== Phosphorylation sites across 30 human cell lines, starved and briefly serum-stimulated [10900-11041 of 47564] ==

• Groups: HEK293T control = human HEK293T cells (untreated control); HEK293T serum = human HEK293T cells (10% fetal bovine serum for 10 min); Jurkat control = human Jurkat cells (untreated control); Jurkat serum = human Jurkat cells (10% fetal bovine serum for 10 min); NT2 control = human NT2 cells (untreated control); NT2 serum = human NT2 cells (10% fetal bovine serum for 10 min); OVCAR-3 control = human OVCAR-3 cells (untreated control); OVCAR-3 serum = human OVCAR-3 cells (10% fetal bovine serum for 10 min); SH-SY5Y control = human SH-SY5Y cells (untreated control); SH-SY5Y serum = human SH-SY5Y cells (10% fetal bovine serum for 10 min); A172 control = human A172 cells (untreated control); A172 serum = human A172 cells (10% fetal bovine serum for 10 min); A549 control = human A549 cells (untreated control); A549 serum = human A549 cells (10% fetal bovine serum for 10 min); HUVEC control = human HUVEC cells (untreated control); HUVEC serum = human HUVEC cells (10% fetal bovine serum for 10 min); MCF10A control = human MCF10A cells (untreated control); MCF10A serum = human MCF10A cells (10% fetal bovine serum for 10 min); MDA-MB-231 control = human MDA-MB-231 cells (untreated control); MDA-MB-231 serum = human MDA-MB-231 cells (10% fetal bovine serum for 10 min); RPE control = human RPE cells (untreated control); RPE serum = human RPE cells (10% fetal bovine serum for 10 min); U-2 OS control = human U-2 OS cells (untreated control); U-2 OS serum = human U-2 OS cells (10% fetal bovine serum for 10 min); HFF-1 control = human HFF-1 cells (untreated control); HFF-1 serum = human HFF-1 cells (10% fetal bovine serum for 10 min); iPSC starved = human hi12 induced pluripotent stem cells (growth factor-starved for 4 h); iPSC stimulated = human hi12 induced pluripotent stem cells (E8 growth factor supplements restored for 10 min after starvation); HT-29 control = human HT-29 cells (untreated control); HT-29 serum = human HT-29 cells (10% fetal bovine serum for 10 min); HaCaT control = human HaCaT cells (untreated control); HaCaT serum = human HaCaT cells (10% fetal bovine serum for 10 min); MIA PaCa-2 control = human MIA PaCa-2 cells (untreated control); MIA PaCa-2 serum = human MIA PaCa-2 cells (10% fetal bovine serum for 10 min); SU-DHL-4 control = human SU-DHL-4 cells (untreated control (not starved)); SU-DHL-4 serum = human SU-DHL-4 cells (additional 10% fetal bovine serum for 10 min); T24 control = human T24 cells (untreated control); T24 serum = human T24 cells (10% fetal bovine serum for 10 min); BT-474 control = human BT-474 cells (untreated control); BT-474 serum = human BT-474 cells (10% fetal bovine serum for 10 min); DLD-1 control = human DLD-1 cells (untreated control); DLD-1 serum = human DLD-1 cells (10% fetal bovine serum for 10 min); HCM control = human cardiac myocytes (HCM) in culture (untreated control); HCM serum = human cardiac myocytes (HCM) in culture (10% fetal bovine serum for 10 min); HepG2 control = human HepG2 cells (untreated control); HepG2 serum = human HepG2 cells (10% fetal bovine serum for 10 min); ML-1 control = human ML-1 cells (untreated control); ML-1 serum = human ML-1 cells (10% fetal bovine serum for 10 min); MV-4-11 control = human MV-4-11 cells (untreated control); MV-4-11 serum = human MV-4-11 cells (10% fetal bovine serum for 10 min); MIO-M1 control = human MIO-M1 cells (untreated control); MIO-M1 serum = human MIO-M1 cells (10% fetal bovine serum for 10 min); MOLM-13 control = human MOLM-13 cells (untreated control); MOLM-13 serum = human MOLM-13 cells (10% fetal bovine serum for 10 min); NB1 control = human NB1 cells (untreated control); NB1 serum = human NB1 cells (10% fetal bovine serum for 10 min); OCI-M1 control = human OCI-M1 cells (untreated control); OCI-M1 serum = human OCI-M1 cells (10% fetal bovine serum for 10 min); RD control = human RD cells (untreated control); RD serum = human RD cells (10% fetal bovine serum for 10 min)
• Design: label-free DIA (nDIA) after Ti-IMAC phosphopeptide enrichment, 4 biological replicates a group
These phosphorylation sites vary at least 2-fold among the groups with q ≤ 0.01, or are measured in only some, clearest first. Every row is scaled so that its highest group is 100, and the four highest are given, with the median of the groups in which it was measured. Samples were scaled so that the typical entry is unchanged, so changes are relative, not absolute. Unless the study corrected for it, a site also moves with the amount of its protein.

PSMA4 S13 [P25789]: HEK293T serum (100), HEK293T control (94), iPSC starved (90), iPSC stimulated (90), median of 40 (48); NAV1 S1181 [Q8NEY1]: NT2 control (100), HUVEC control (80), NT2 serum (77), HUVEC serum (66), median of 50 (19); RNF185 T106 [Q96GF1]: HaCaT control (100), NB1 control (80), HaCaT serum (74), A172 control (71), median of 34 (33); AJUBA S155 [Q96IF1]: MDA-MB-231 control (100), ML-1 control (77), MDA-MB-231 serum (75), T24 control (74), median of 46 (16); RAI1 S339 [Q7Z5J4]: HaCaT control (100), MCF10A serum (87), HaCaT serum (81), MV-4-11 serum (72), median of 50 (36); IRS1 S1223 [P35568]: MDA-MB-231 serum (100), MDA-MB-231 control (97), HFF-1 control (88), RD control (74), median of 38 (17); NUDCD3 S340 [Q8IVD9]: MIA PaCa-2 serum (100), MIO-M1 control (87), SU-DHL-4 serum (85), SU-DHL-4 control (83), median of 60 (15); MARK3 S587 [P27448]: SH-SY5Y control (100), SH-SY5Y serum (59), OVCAR-3 control (56), NT2 serum (43), median of 24 (16); ADD2 S596 [P35612]: NT2 control (100), SH-SY5Y control (98), SH-SY5Y serum (69), NT2 serum (63), median of 32 (10); TRIM37 S454 [O94972]: BT-474 control (100), A172 control (74), BT-474 serum (73), A172 serum (60), median of 60 (17); GAREM1 S759 [Q9H706]: SH-SY5Y serum (100), SH-SY5Y control (87), MCF10A serum (42), MCF10A control (39), median of 40 (9); DNMBP S1371 [Q6XZF7]: T24 control (100), HUVEC control (99), HCM control (76), HaCaT control (73), median of 50 (16); ZNF687 S271 [Q8N1G0]: NT2 control (100), NT2 serum (71), HEK293T control (57), SH-SY5Y control (54), median of 58 (17); IQGAP3 S539 [Q86VI3]: NB1 control (100), NB1 serum (98), A172 control (84), A172 serum (77), median of 58 (13); BAZ2B S1592 [Q9UIF8]: MV-4-11 control (100), MV-4-11 serum (61), HT-29 control (52), RD control (44), median of 34 (16); AHDC1 S1064 [Q5TGY3]: HFF-1 control (100), HFF-1 serum (89), RPE control (70), HCM control (70), median of 60 (27); SMG6 S28 [Q86US8]: HCM control (100), BT-474 control (76), HCM serum (53), MDA-MB-231 control (51), median of 18 (7); SDK1 S2115 [Q7Z5N4]: HFF-1 control (100), HFF-1 serum (92), SH-SY5Y control (19), T24 control (12), median of 20 (3); MCOLN1 T34 [Q9GZU1]: NB1 control (100), NB1 serum (91), A172 control (27), SH-SY5Y control (21), median of 42 (2); LRCH1 S370 [Q9Y2L9]: HT-29 serum (100), SU-DHL-4 control (99), HT-29 control (96), SU-DHL-4 serum (79), median of 60 (9); LMO7 S1026 [Q8WWI1]: HFF-1 control (100), A172 control (98), A172 serum (84), HFF-1 serum (80), median of 60 (11); ACLY Y682 [P53396]: NB1 serum (100), SU-DHL-4 serum (92), NB1 control (83), HepG2 control (79), median of 26 (15).
RAB40C S242 [Q96S21]: MIO-M1 serum (100), ML-1 serum (87), HCM serum (80), HCM control (72), median of 38 (20); RRP7A S99 [Q9Y3A4]: Jurkat serum (100), Jurkat control (94), MV-4-11 serum (75), OCI-M1 control (72), median of 50 (16); HEXIM1 S66 [O94992]: A549 serum (100), A549 control (85), ML-1 control (52), U-2 OS serum (37), median of 40 (10); KMT2D S1671 [O14686]: OCI-M1 serum (100), OCI-M1 control (90), MV-4-11 serum (84), MOLM-13 control (84), median of 60 (35); PTPN12 S435 [Q05209]: HFF-1 serum (100), HUVEC serum (97), HT-29 control (88), MIO-M1 serum (86), median of 56 (39); RTEL1 S847 [Q9NZ71]: HepG2 serum (100), HepG2 control (91), SU-DHL-4 control (61), MV-4-11 serum (58), median of 58 (23); TMF1 S136 [P82094]: A172 serum (100), A172 control (93), NB1 control (59), NB1 serum (51), median of 32 (13); RALGAPA2 S821 [Q2PPJ7]: HT-29 serum (100), HT-29 control (81), SH-SY5Y control (40), MV-4-11 control (39), median of 54 (6); GPSM1 S387 [Q86YR5]: RD serum (100), RD control (91), SH-SY5Y serum (68), NB1 serum (66), median of 34 (7); EGLN1 S125 [Q9GZT9]: A549 control (100), A549 serum (95), HCM control (62), HEK293T control (56), median of 60 (23); ZKSCAN8 S193 [Q15776]: SU-DHL-4 control (100), SU-DHL-4 serum (87), SH-SY5Y control (72), SH-SY5Y serum (44), median of 48 (16); DCAF10 S63 [Q5QP82]: SH-SY5Y control (100), SH-SY5Y serum (93), HUVEC serum (80), HFF-1 control (75), median of 50 (31); ARHGAP24 S415 [Q8N264]: HUVEC control (100), HUVEC serum (99), HCM control (52), MIO-M1 control (40), median of 18 (12); BCOR S367 [Q6W2J9]: SH-SY5Y control (100), NB1 control (98), HEK293T control (92), SH-SY5Y serum (82), median of 46 (25); PTPN13 S908 [Q12923]: HFF-1 control (100), HFF-1 serum (51), MCF10A control (50), HaCaT control (45), median of 48 (12); CHD4 T1679 [Q14839]: NT2 control (100), SH-SY5Y control (60), T24 control (49), T24 serum (49), median of 48 (11); ANKRD63 S294 [C9JTQ0]: NB1 control (100), NB1 serum (94), HEK293T control (35), MV-4-11 serum (32), median of 24 (5); WRAP53 S30 [Q9BUR4]: OCI-M1 control (100), OCI-M1 serum (97), MDA-MB-231 control (76), OVCAR-3 serum (68), median of 58 (29); PKM S55 [P14618]: ML-1 control (100), ML-1 serum (78), HT-29 control (52), T24 control (48), median of 52 (11); ZNF687 S266 [Q8N1G0]: NT2 control (100), NT2 serum (71), SH-SY5Y control (52), NB1 control (52), median of 58 (16); ADGRL2 S1334 [O95490]: SH-SY5Y serum (100), HCM serum (72), SH-SY5Y control (67), HCM control (54), median of 34 (13); TNS2 Y705 [Q63HR2]: HFF-1 control (100), HUVEC control (90), RPE control (76), HUVEC serum (70), median of 32 (12).
FGD1 S954 [P98174]: NT2 serum (100), MDA-MB-231 serum (82), A172 serum (74), U-2 OS serum (74), median of 34 (21); ZNF513 S515 [Q8N8E2]: NB1 serum (100), NB1 control (82), SH-SY5Y control (77), SH-SY5Y serum (73), median of 54 (11); RTN4 S107 [Q9NQC3]: HCM serum (100), HFF-1 serum (88), HCM control (84), HUVEC serum (70), median of 60 (8); ZNF444 S235 [Q8N0Y2]: A549 serum (100), HepG2 control (87), HepG2 serum (86), A549 control (85), median of 58 (33); RPRD2 S1197 [Q5VT52]: NB1 serum (100), BT-474 serum (42), NB1 control (37), ML-1 serum (31), median of 60 (8); ATXN1 S775 [P54253]: HFF-1 control (100), MIO-M1 control (61), HFF-1 serum (60), RPE control (59), median of 46 (17); TP53BP2 S698 [Q13625]: HFF-1 control (100), HFF-1 serum (88), RPE control (88), A172 serum (84), median of 58 (46); ZNF239 S191 [Q16600]: iPSC stimulated (100), iPSC starved (92), NT2 serum (78), NT2 control (77), median of 36 (10); POF1B S98 [Q8WVV4]: HaCaT serum (100), HaCaT control (87), HT-29 serum (82), HT-29 control (80), median of 16 (32); OSBPL11 S15 [Q9BXB4]: Jurkat control (100), Jurkat serum (59), SU-DHL-4 control (13), SU-DHL-4 serum (10), median of 20 (2); RNF168 S411 [Q8IYW5]: SU-DHL-4 control (100), Jurkat serum (95), SU-DHL-4 serum (95), Jurkat control (92), median of 44 (23); SMARCC1 S573 [Q92922]: SH-SY5Y serum (100), iPSC stimulated (93), NT2 serum (92), SH-SY5Y control (88), median of 60 (17); RAI14 S318 [Q9P0K7]: T24 control (100), T24 serum (94), OVCAR-3 serum (88), OVCAR-3 control (73), median of 46 (30); SOX9 T236 [P48436]: DLD-1 control (100), DLD-1 serum (77), MIA PaCa-2 control (60), MIA PaCa-2 serum (52), median of 42 (8); SIK3 S551 [Q9Y2K2]: HFF-1 control (100), HFF-1 serum (62), MCF10A control (53), MCF10A serum (40), median of 60 (21); CDK18 S132 [Q07002]: MCF10A control (100), A172 control (99), A172 serum (90), MCF10A serum (83), median of 50 (22); MYRIP S350 [Q8NFW9]: NB1 serum (100), NB1 control (68), SH-SY5Y serum (4), BT-474 serum (2), median of 12 (<1); MAP7D1 S313 [Q3KQU3]: HCM control (100), NB1 control (70), BT-474 control (67), HCM serum (66), median of 46 (13); PUF60 S244 [Q9UHX1]: DLD-1 serum (100), NT2 serum (96), iPSC stimulated (94), MIA PaCa-2 control (86), median of 52 (23); DSG2 Y968 [Q14126]: MCF10A control (100), MCF10A serum (94), A549 control (30), A549 serum (19), median of 28 (12); PRKCD Y313 [Q05655]: MOLM-13 control (100), OVCAR-3 control (98), MCF10A serum (84), MCF10A control (69), median of 30 (10); VRK3 S59 [Q8IV63]: MV-4-11 serum (100), MV-4-11 control (97), MOLM-13 serum (93), MOLM-13 control (92), median of 56 (24).
ADD1 S465 [P35611]: SU-DHL-4 serum (100), SU-DHL-4 control (77), HEK293T control (71), SH-SY5Y control (54), median of 54 (11); DDX21 S7 [Q9NR30]: HCM serum (100), HCM control (89), OCI-M1 control (70), OCI-M1 serum (66), median of 52 (22); PSMF1 S153 [Q92530]: OCI-M1 control (100), OCI-M1 serum (97), T24 control (69), T24 serum (61), median of 60 (12); SEPTIN9 S160 [Q9UHD8]: HaCaT serum (100), HCM control (72), HCM serum (60), ML-1 serum (53), median of 42 (10); CAMSAP3 S547 [Q9P1Y5]: HepG2 serum (100), HepG2 control (91), BT-474 control (82), BT-474 serum (79), median of 36 (35); RNF2 S41 [Q99496]: NT2 serum (100), OCI-M1 control (93), OCI-M1 serum (91), iPSC starved (91), median of 60 (32); APMAP T19 [Q9HDC9]: HepG2 control (100), HepG2 serum (93), ML-1 serum (78), HCM serum (70), median of 60 (19); PRPF6 T275 [O94906]: SH-SY5Y control (100), SH-SY5Y serum (95), MDA-MB-231 serum (84), HEK293T serum (77), median of 60 (48); FAM193A S293 [P78312]: iPSC stimulated (100), Jurkat serum (99), MV-4-11 serum (91), NT2 serum (90), median of 54 (36); TAGLN2 S163 [P37802]: Jurkat control (100), SU-DHL-4 control (51), SU-DHL-4 serum (35), Jurkat serum (33), median of 58 (9); KAT5 S86 and/or S90 [Q92993]: SH-SY5Y control (100), SH-SY5Y serum (77), HEK293T control (71), HT-29 serum (60), median of 60 (25); ALKBH5 S371 [Q6P6C2]: HaCaT serum (100), HaCaT control (64), OVCAR-3 control (40), OVCAR-3 serum (38), median of 44 (6); RGPD4 S381 [Q7Z3J3]: A549 control (100), HepG2 serum (84), A549 serum (75), HepG2 control (68), median of 30 (7); PDIA6 S129 [Q15084]: ML-1 control (100), HCM control (97), HFF-1 control (87), HFF-1 serum (86), median of 54 (10); RACGAP1 S123 [Q9H0H5]: MIO-M1 control (100), MIO-M1 serum (91), HaCaT serum (89), HCM control (81), median of 54 (21); EIF4ENIF1 S374 [Q9NRA8]: OCI-M1 serum (100), NB1 serum (98), MIA PaCa-2 serum (82), iPSC stimulated (80), median of 38 (46); SURF6 S74 [O75683]: Jurkat control (100), OCI-M1 control (70), Jurkat serum (70), SU-DHL-4 serum (65), median of 32 (24); WAC S53 [Q9BTA9]: SU-DHL-4 control (100), HaCaT control (93), SU-DHL-4 serum (93), HaCaT serum (80), median of 60 (19); NUAK1 S603 [O60285]: MIO-M1 control (100), A172 control (55), MIO-M1 serum (51), A172 serum (40), median of 20 (6); MYH10 S85 [P35580]: ML-1 serum (100), ML-1 control (72), HFF-1 serum (52), MCF10A control (50), median of 20 (25); NHSL3 S341 [Q9P206]: RPE control (100), U-2 OS control (97), HT-29 control (96), HT-29 serum (96), median of 28 (50); DENND4C S1640 [Q5VZ89]: HepG2 serum (100), HT-29 control (87), HCM control (85), HUVEC serum (80), median of 58 (29).
MAST4 S2520 [O15021]: RPE serum (100), HCM serum (76), MCF10A serum (75), HCM control (70), median of 52 (6); TRAPPC10 S711 [P48553]: MCF10A control (100), SH-SY5Y control (44), SH-SY5Y serum (41), MCF10A serum (32), median of 30 (2); WWTR1 S89 [Q9GZV5]: HUVEC control (100), HUVEC serum (85), RPE control (57), MIA PaCa-2 serum (53), median of 46 (18); VIM S51 [P08670]: MIO-M1 control (100), MIO-M1 serum (94), RD serum (90), ML-1 control (83), median of 28 (41); SDE2 S373 [Q6IQ49]: ML-1 serum (100), NT2 control (91), ML-1 control (85), NT2 serum (77), median of 34 (32); FGF13 S208 [Q92913]: RD serum (100), RD control (89), MIO-M1 control (20), BT-474 serum (12), median of 16 (9); KMT2B S844 [Q9UMN6]: MIA PaCa-2 control (100), MIA PaCa-2 serum (95), OVCAR-3 control (89), SU-DHL-4 serum (88), median of 44 (19); PRAG1 Y413 [Q86YV5]: SU-DHL-4 control (100), SU-DHL-4 serum (99), A549 control (53), A549 serum (44), median of 42 (9); TOM1L2 Y404 [Q6ZVM7]: MCF10A serum (100), HaCaT serum (86), HaCaT control (54), HFF-1 serum (20), median of 24 (2); TNKS1BP1 S14 [Q9C0C2]: OVCAR-3 control (100), OVCAR-3 serum (89), BT-474 serum (88), BT-474 control (86), median of 42 (18); SCAMP4 S200 [Q969E2]: ML-1 control (100), HCM serum (75), A549 control (55), HCM control (47), median of 22 (14); TERF2IP S43 [Q9NYB0]: MIO-M1 serum (100), SU-DHL-4 control (52), SU-DHL-4 serum (52), ML-1 control (49), median of 38 (14); AKAP1 T70 [Q92667]: MCF10A control (100), MCF10A serum (88), NB1 control (61), NB1 serum (58), median of 58 (12); SPTBN1 T2320 [Q01082]: HUVEC control (100), HepG2 control (79), DLD-1 control (66), HepG2 serum (64), median of 56 (23); PARD3 S873 [Q8TEW0]: SH-SY5Y control (100), Jurkat control (79), SH-SY5Y serum (78), HEK293T control (77), median of 52 (22); UBAP2L S634 [Q14157]: HFF-1 serum (100), HCM control (96), HT-29 serum (83), HT-29 control (75), median of 52 (11); DCTN1 S105 [Q14203]: A172 serum (100), NB1 serum (98), A172 control (86), NB1 control (77), median of 38 (24); PLEKHA7 T454 [Q6IQ23]: HaCaT serum (100), HaCaT control (51), HepG2 control (44), HepG2 serum (44), median of 42 (5); USP34 S681 [Q70CQ2]: SH-SY5Y serum (100), A549 serum (83), A172 serum (78), SU-DHL-4 serum (78), median of 52 (13); FLYWCH1 S696 [Q4VC44]: T24 serum (100), T24 control (100), ML-1 control (72), HaCaT control (64), median of 46 (18); LMNA S458 [P02545]: MCF10A control (100), MCF10A serum (79), HFF-1 control (75), HUVEC control (75), median of 56 (25); CARD10 S549 [Q9BWT7]: HUVEC control (100), HUVEC serum (78), HFF-1 control (49), HCM control (40), median of 46 (18).
GANAB S916 [Q14697]: MOLM-13 serum (100), MOLM-13 control (96), OCI-M1 serum (42), OCI-M1 control (42), median of 14 (1); GPHN S194 [Q9NQX3]: HepG2 serum (100), A549 serum (72), MV-4-11 control (67), BT-474 serum (65), median of 58 (19); FANCI S730 [Q9NVI1]: SH-SY5Y control (100), A549 control (92), SH-SY5Y serum (83), A549 serum (69), median of 40 (24); RABGAP1L S292 [Q5R372]: MCF10A control (100), HEK293T serum (83), MCF10A serum (78), HEK293T control (76), median of 14 (2); TACC3 S570 [Q9Y6A5]: iPSC stimulated (100), iPSC starved (83), MV-4-11 serum (71), MV-4-11 control (61), median of 46 (23); CNN3 S162 [Q15417]: MIO-M1 control (100), MIO-M1 serum (85), ML-1 control (74), HCM control (66), median of 44 (17); PRRG4 S163 [Q9BZD6]: MCF10A serum (100), HaCaT serum (89), HaCaT control (75), OVCAR-3 control (31), median of 22 (7); RAPGEF2 S1095 [Q9Y4G8]: HUVEC serum (100), HFF-1 control (88), HUVEC control (72), ML-1 serum (41), median of 34 (14); RBL1 S964 [P28749]: DLD-1 serum (100), MDA-MB-231 serum (86), MOLM-13 serum (84), MOLM-13 control (83), median of 50 (9); SKI S383 [P12755]: HepG2 serum (100), HepG2 control (99), NB1 control (93), NB1 serum (77), median of 50 (20); MPHOSPH8 S319 [Q99549]: Jurkat serum (100), MOLM-13 control (94), MOLM-13 serum (89), A172 serum (62), median of 58 (18); PAK1 S155 [Q13153]: NT2 control (100), iPSC starved (96), iPSC stimulated (93), NT2 serum (75), median of 28 (8); CRYBG3 S636 [Q68DQ2]: HCM serum (100), DLD-1 serum (87), NB1 serum (82), MIO-M1 serum (75), median of 54 (11); RESF1 S221 [Q9HCM1]: NT2 control (100), OCI-M1 serum (88), OCI-M1 control (85), NT2 serum (68), median of 40 (13); DENND4C S1244 [Q5VZ89]: HFF-1 serum (100), OVCAR-3 serum (94), DLD-1 serum (88), HCM serum (74), median of 52 (22); SENP3 S44 [Q9H4L4]: HCM serum (100), A549 serum (80), T24 serum (65), DLD-1 serum (63), median of 52 (13); APC S780 [P25054]: U-2 OS serum (100), U-2 OS control (91), iPSC stimulated (46), A549 control (46), median of 58 (15); WNK1 S2286 [Q9H4A3]: MCF10A control (100), SU-DHL-4 control (72), RPE serum (69), MCF10A serum (69), median of 50 (15); AMBRA1 S1205 [Q9C0C7]: NT2 control (100), NT2 serum (95), OCI-M1 control (80), OCI-M1 serum (75), median of 40 (30); PKN3 S548 [Q6P5Z2]: HT-29 serum (100), HT-29 control (98), MIA PaCa-2 serum (38), MIA PaCa-2 control (34), median of 42 (9); HOXC9 S159 [P31274]: BT-474 control (100), BT-474 serum (95), NB1 serum (84), NB1 control (82), median of 32 (16); RSRC2 S222 [Q7L4I2]: Jurkat serum (100), Jurkat control (62), MDA-MB-231 control (48), NT2 control (47), median of 56 (9).
MYO18A S1640 [Q92614]: HFF-1 control (100), HFF-1 serum (82), T24 control (80), MIA PaCa-2 serum (78), median of 36 (43); IGF2R T232 [P11717]: Jurkat control (100), Jurkat serum (92), U-2 OS control (2), OVCAR-3 control (2), median of 8 (1); KNOP1 S52 [Q1ED39]: NT2 control (100), HUVEC control (96), iPSC starved (83), MCF10A serum (82), median of 58 (13); BICC1 S679 [Q9H694]: A549 control (100), A549 serum (99), HFF-1 serum (42), HFF-1 control (38), median of 30 (8); COBL S269 [O75128]: RD control (100), RD serum (92), BT-474 control (80), BT-474 serum (68), median of 26 (21); PHLDB2 S909 [Q86SQ0]: RD serum (100), RD control (100), A172 serum (73), A172 control (72), median of 44 (15); LRRFIP2 S18 [Q9Y608]: HFF-1 serum (100), HFF-1 control (47), MIO-M1 serum (43), HUVEC serum (38), median of 60 (10); RBM10 S845 [P98175]: HCM control (100), ML-1 control (60), HEK293T control (49), BT-474 control (45), median of 56 (8); RAD18 S103 [Q9NS91]: A172 control (100), A172 serum (98), OCI-M1 control (86), OCI-M1 serum (76), median of 54 (16); MCM4 S131 [P33991]: iPSC stimulated (100), iPSC starved (80), NT2 serum (68), U-2 OS serum (66), median of 60 (25).